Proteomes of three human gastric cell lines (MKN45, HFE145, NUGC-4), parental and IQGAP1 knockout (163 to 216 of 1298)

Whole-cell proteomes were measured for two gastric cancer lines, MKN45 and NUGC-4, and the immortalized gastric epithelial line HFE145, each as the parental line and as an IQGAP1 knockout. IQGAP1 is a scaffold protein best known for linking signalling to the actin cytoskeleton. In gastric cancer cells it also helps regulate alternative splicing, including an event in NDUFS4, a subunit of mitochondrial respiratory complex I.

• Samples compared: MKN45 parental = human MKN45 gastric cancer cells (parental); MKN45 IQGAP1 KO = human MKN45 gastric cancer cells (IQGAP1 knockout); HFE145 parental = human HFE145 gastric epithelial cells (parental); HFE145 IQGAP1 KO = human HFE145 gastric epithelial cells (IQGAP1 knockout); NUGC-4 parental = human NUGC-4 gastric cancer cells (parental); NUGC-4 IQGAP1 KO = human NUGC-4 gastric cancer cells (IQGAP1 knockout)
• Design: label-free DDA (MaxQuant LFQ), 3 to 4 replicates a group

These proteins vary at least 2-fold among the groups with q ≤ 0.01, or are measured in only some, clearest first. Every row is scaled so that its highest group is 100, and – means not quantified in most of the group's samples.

• PFKP ATP-dependent 6-phosphofructokinase, platelet type [MKN45 parental = 24, MKN45 IQGAP1 KO = 28, HFE145 parental = 64, HFE145 IQGAP1 KO = 100, NUGC-4 parental = 8, NUGC-4 IQGAP1 KO = 15]
• ESYT2 Extended synaptotagmin-2 [MKN45 parental = 69, MKN45 IQGAP1 KO = 100, HFE145 parental = 20, HFE145 IQGAP1 KO = 10, NUGC-4 parental = 33, NUGC-4 IQGAP1 KO = 7]
• CAPZA1 F-actin-capping protein subunit alpha-1 [MKN45 parental = 21, MKN45 IQGAP1 KO = 16, HFE145 parental = 68, HFE145 IQGAP1 KO = 100, NUGC-4 parental = 35, NUGC-4 IQGAP1 KO = 49]
• CAMK2D Calcium/calmodulin-dependent protein kinase type II subunit delta [MKN45 parental = 45, MKN45 IQGAP1 KO = 100, HFE145 parental = 14, HFE145 IQGAP1 KO = 16, NUGC-4 parental = 12, NUGC-4 IQGAP1 KO = 10]
• UQCRB Cytochrome b-c1 complex subunit 7 [MKN45 parental = 50, MKN45 IQGAP1 KO = 54, HFE145 parental = 23, HFE145 IQGAP1 KO = 11, NUGC-4 parental = 100, NUGC-4 IQGAP1 KO = 69]
• ALG1 Chitobiosyldiphosphodolichol beta-mannosyltransferase [MKN45 parental = 41, MKN45 IQGAP1 KO = 40, HFE145 parental = 33, HFE145 IQGAP1 KO = 13, NUGC-4 parental = 100, NUGC-4 IQGAP1 KO = 53]
• OGDH 2-oxoglutarate dehydrogenase complex component E1 [MKN45 parental = 76, MKN45 IQGAP1 KO = 51, HFE145 parental = 17, HFE145 IQGAP1 KO = 10, NUGC-4 parental = 100, NUGC-4 IQGAP1 KO = 56]
• ACAA2 3-ketoacyl-CoA thiolase, mitochondrial [MKN45 parental = 100, MKN45 IQGAP1 KO = 96, HFE145 parental = 13, HFE145 IQGAP1 KO = 7, NUGC-4 parental = 8, NUGC-4 IQGAP1 KO = 10]
• PTK7 Inactive tyrosine-protein kinase 7 [MKN45 parental = 12, MKN45 IQGAP1 KO = 5, HFE145 parental = 100, HFE145 IQGAP1 KO = 97, NUGC-4 parental = 17, NUGC-4 IQGAP1 KO = –]
• SLIRP SRA stem-loop-interacting RNA-binding protein, mitochondrial [MKN45 parental = 42, MKN45 IQGAP1 KO = 37, HFE145 parental = 13, HFE145 IQGAP1 KO = 7, NUGC-4 parental = 100, NUGC-4 IQGAP1 KO = 71]
• GSR Glutathione reductase, mitochondrial [MKN45 parental = 12, MKN45 IQGAP1 KO = 22, HFE145 parental = 6, HFE145 IQGAP1 KO = 28, NUGC-4 parental = 100, NUGC-4 IQGAP1 KO = 65]
• ATP1B1 Sodium/potassium-transporting ATPase subunit beta-1 [MKN45 parental = 46, MKN45 IQGAP1 KO = 41, HFE145 parental = 10, HFE145 IQGAP1 KO = 15, NUGC-4 parental = 73, NUGC-4 IQGAP1 KO = 100]
• RETSAT All-trans-retinol 13,14-reductase [MKN45 parental = 45, MKN45 IQGAP1 KO = 53, HFE145 parental = 19, HFE145 IQGAP1 KO = 13, NUGC-4 parental = 100, NUGC-4 IQGAP1 KO = 51]
• ILVBL 2-hydroxyacyl-CoA lyase 2 [MKN45 parental = 53, MKN45 IQGAP1 KO = 66, HFE145 parental = 26, HFE145 IQGAP1 KO = 10, NUGC-4 parental = 100, NUGC-4 IQGAP1 KO = 69]
• ECI1 Enoyl-CoA delta isomerase 1, mitochondrial [MKN45 parental = 19, MKN45 IQGAP1 KO = 22, HFE145 parental = 7, HFE145 IQGAP1 KO = –, NUGC-4 parental = 100, NUGC-4 IQGAP1 KO = 56]
• ACBD5 Acyl-CoA-binding domain-containing protein 5 [MKN45 parental = 23, MKN45 IQGAP1 KO = 18, HFE145 parental = 8, HFE145 IQGAP1 KO = 9, NUGC-4 parental = 100, NUGC-4 IQGAP1 KO = 81]
• MYL6 Myosin light polypeptide 6 [MKN45 parental = 28, MKN45 IQGAP1 KO = 28, HFE145 parental = 97, HFE145 IQGAP1 KO = 100, NUGC-4 parental = 17, NUGC-4 IQGAP1 KO = 21]
• DYNC1LI2 Cytoplasmic dynein 1 light intermediate chain 2 [MKN45 parental = 19, MKN45 IQGAP1 KO = 33, HFE145 parental = 100, HFE145 IQGAP1 KO = 58, NUGC-4 parental = 12, NUGC-4 IQGAP1 KO = –]
• LYN Tyrosine-protein kinase Lyn [MKN45 parental = 19, MKN45 IQGAP1 KO = 29, HFE145 parental = 16, HFE145 IQGAP1 KO = 13, NUGC-4 parental = 98, NUGC-4 IQGAP1 KO = 100]
• CLIC4 Chloride intracellular channel protein 4 [MKN45 parental = 4, MKN45 IQGAP1 KO = 7, HFE145 parental = 100, HFE145 IQGAP1 KO = 75, NUGC-4 parental = –, NUGC-4 IQGAP1 KO = –]
• P4HA2 Prolyl 4-hydroxylase subunit alpha-2 [MKN45 parental = 7, MKN45 IQGAP1 KO = –, HFE145 parental = 100, HFE145 IQGAP1 KO = 75, NUGC-4 parental = –, NUGC-4 IQGAP1 KO = –]
• TUBB Tubulin beta chain [MKN45 parental = 48, MKN45 IQGAP1 KO = 38, HFE145 parental = 100, HFE145 IQGAP1 KO = 88, NUGC-4 parental = 17, NUGC-4 IQGAP1 KO = 21]
• HYOU1 Hypoxia up-regulated protein 1 [MKN45 parental = 97, MKN45 IQGAP1 KO = 100, HFE145 parental = 15, HFE145 IQGAP1 KO = 14, NUGC-4 parental = 36, NUGC-4 IQGAP1 KO = 34]
• TLN1 Talin-1 [MKN45 parental = 23, MKN45 IQGAP1 KO = 22, HFE145 parental = 100, HFE145 IQGAP1 KO = 87, NUGC-4 parental = 26, NUGC-4 IQGAP1 KO = 47]
• DECR1 2,4-dienoyl-CoA reductase [(3E)-enoyl-CoA-producing], mitochondrial [MKN45 parental = 39, MKN45 IQGAP1 KO = 43, HFE145 parental = 11, HFE145 IQGAP1 KO = 14, NUGC-4 parental = 100, NUGC-4 IQGAP1 KO = 73]
• CKAP5 Cytoskeleton-associated protein 5 [MKN45 parental = 36, MKN45 IQGAP1 KO = 32, HFE145 parental = 100, HFE145 IQGAP1 KO = 96, NUGC-4 parental = 15, NUGC-4 IQGAP1 KO = 13]
• PACSIN2 Protein kinase C and casein kinase substrate in neurons protein 2 [MKN45 parental = 15, MKN45 IQGAP1 KO = 20, HFE145 parental = 67, HFE145 IQGAP1 KO = 100, NUGC-4 parental = 10, NUGC-4 IQGAP1 KO = 13]
• SUMF2 Inactive C-alpha-formylglycine-generating enzyme 2 [MKN45 parental = 12, MKN45 IQGAP1 KO = 25, HFE145 parental = 10, HFE145 IQGAP1 KO = 9, NUGC-4 parental = 100, NUGC-4 IQGAP1 KO = 73]
• ECH1 Delta(3,5)-Delta(2,4)-dienoyl-CoA isomerase, mitochondrial [MKN45 parental = 76, MKN45 IQGAP1 KO = 100, HFE145 parental = 8, HFE145 IQGAP1 KO = 18, NUGC-4 parental = 86, NUGC-4 IQGAP1 KO = 77]
• PHGDH D-3-phosphoglycerate dehydrogenase [MKN45 parental = 100, MKN45 IQGAP1 KO = 98, HFE145 parental = 54, HFE145 IQGAP1 KO = 100, NUGC-4 parental = 25, NUGC-4 IQGAP1 KO = 16]
• SLC67A1 Solute carrier family 67 member A1 [MKN45 parental = 12, MKN45 IQGAP1 KO = 15, HFE145 parental = –, HFE145 IQGAP1 KO = –, NUGC-4 parental = 100, NUGC-4 IQGAP1 KO = 35]
• TST Thiosulfate sulfurtransferase [MKN45 parental = 16, MKN45 IQGAP1 KO = 13, HFE145 parental = –, HFE145 IQGAP1 KO = –, NUGC-4 parental = 100, NUGC-4 IQGAP1 KO = 88]
• SLC25A13 Electrogenic aspartate/glutamate antiporter SLC25A13, mitochondrial [MKN45 parental = 89, MKN45 IQGAP1 KO = 100, HFE145 parental = 29, HFE145 IQGAP1 KO = 9, NUGC-4 parental = 73, NUGC-4 IQGAP1 KO = 50]
• LBR Delta(14)-sterol reductase LBR [MKN45 parental = 27, MKN45 IQGAP1 KO = 20, HFE145 parental = 16, HFE145 IQGAP1 KO = 14, NUGC-4 parental = 100, NUGC-4 IQGAP1 KO = 79]
• SLC27A2 Long-chain fatty acid transport protein 2 [MKN45 parental = 91, MKN45 IQGAP1 KO = 100, HFE145 parental = 8, HFE145 IQGAP1 KO = –, NUGC-4 parental = 82, NUGC-4 IQGAP1 KO = 61]
• MYL12A/MYL12B Myosin regulatory light chain 12A [MKN45 parental = 22, MKN45 IQGAP1 KO = 31, HFE145 parental = 90, HFE145 IQGAP1 KO = 100, NUGC-4 parental = 18, NUGC-4 IQGAP1 KO = 17]
• MIX23 Protein MIX23 [MKN45 parental = 61, MKN45 IQGAP1 KO = 94, HFE145 parental = 9, HFE145 IQGAP1 KO = –, NUGC-4 parental = 100, NUGC-4 IQGAP1 KO = 31]
• SHMT2 Serine hydroxymethyltransferase, mitochondrial [MKN45 parental = 99, MKN45 IQGAP1 KO = 84, HFE145 parental = 23, HFE145 IQGAP1 KO = 17, NUGC-4 parental = 100, NUGC-4 IQGAP1 KO = 79]
• GPD2 Glycerol-3-phosphate dehydrogenase, mitochondrial [MKN45 parental = 68, MKN45 IQGAP1 KO = 100, HFE145 parental = 23, HFE145 IQGAP1 KO = 8, NUGC-4 parental = 60, NUGC-4 IQGAP1 KO = 34]
• HSPA9 Stress-70 protein, mitochondrial [MKN45 parental = 100, MKN45 IQGAP1 KO = 86, HFE145 parental = 27, HFE145 IQGAP1 KO = 18, NUGC-4 parental = 82, NUGC-4 IQGAP1 KO = 69]
• GNB1 Guanine nucleotide-binding protein G(I)/G(S)/G(T) subunit beta-1 [MKN45 parental = 18, MKN45 IQGAP1 KO = 23, HFE145 parental = 85, HFE145 IQGAP1 KO = 100, NUGC-4 parental = 22, NUGC-4 IQGAP1 KO = 29]
• KPNA2 Importin subunit alpha-1 [MKN45 parental = 38, MKN45 IQGAP1 KO = 22, HFE145 parental = 99, HFE145 IQGAP1 KO = 100, NUGC-4 parental = 16, NUGC-4 IQGAP1 KO = 17]
• AFG3L2 Mitochondrial inner membrane m-AAA protease component AFG3L2 [MKN45 parental = 64, MKN45 IQGAP1 KO = 73, HFE145 parental = 29, HFE145 IQGAP1 KO = 7, NUGC-4 parental = 100, NUGC-4 IQGAP1 KO = 54]
• PDLIM1 PDZ and LIM domain protein 1 [MKN45 parental = 21, MKN45 IQGAP1 KO = 100, HFE145 parental = 74, HFE145 IQGAP1 KO = 81, NUGC-4 parental = 8, NUGC-4 IQGAP1 KO = 43]
• ANLN Anillin [MKN45 parental = 38, MKN45 IQGAP1 KO = 35, HFE145 parental = 100, HFE145 IQGAP1 KO = 77, NUGC-4 parental = 14, NUGC-4 IQGAP1 KO = –]
• MIA2 Melanoma inhibitory activity protein 2 [MKN45 parental = 75, MKN45 IQGAP1 KO = 69, HFE145 parental = 22, HFE145 IQGAP1 KO = 13, NUGC-4 parental = 100, NUGC-4 IQGAP1 KO = 69]
• SLC39A14 Metal cation symporter ZIP14 [MKN45 parental = 12, MKN45 IQGAP1 KO = 10, HFE145 parental = 100, HFE145 IQGAP1 KO = 46, NUGC-4 parental = 20, NUGC-4 IQGAP1 KO = 22]
• MME Neprilysin [MKN45 parental = –, MKN45 IQGAP1 KO = –, HFE145 parental = 100, HFE145 IQGAP1 KO = 44, NUGC-4 parental = 18, NUGC-4 IQGAP1 KO = 8]
• TNS3 Tensin-3 [MKN45 parental = 100, MKN45 IQGAP1 KO = 82, HFE145 parental = 26, HFE145 IQGAP1 KO = 21, NUGC-4 parental = 10, NUGC-4 IQGAP1 KO = 14]
• FAM136A Protein FAM136A [MKN45 parental = 75, MKN45 IQGAP1 KO = 88, HFE145 parental = 13, HFE145 IQGAP1 KO = 8, NUGC-4 parental = 100, NUGC-4 IQGAP1 KO = 40]
• NCAPD2 Condensin complex subunit 1 [MKN45 parental = 21, MKN45 IQGAP1 KO = 19, HFE145 parental = 100, HFE145 IQGAP1 KO = 81, NUGC-4 parental = 8, NUGC-4 IQGAP1 KO = 11]
• FERMT2 Fermitin family homolog 2 [MKN45 parental = 10, MKN45 IQGAP1 KO = 11, HFE145 parental = 100, HFE145 IQGAP1 KO = 71, NUGC-4 parental = 9, NUGC-4 IQGAP1 KO = 6]
• SUCLA2 Succinate--CoA ligase [ADP-forming] subunit beta, mitochondrial [MKN45 parental = 83, MKN45 IQGAP1 KO = 66, HFE145 parental = 22, HFE145 IQGAP1 KO = 18, NUGC-4 parental = 100, NUGC-4 IQGAP1 KO = 69]
• B4DLN1 Mitochondrial dicarboxylate carrier [MKN45 parental = 58, MKN45 IQGAP1 KO = 65, HFE145 parental = 26, HFE145 IQGAP1 KO = 12, NUGC-4 parental = 100, NUGC-4 IQGAP1 KO = 71]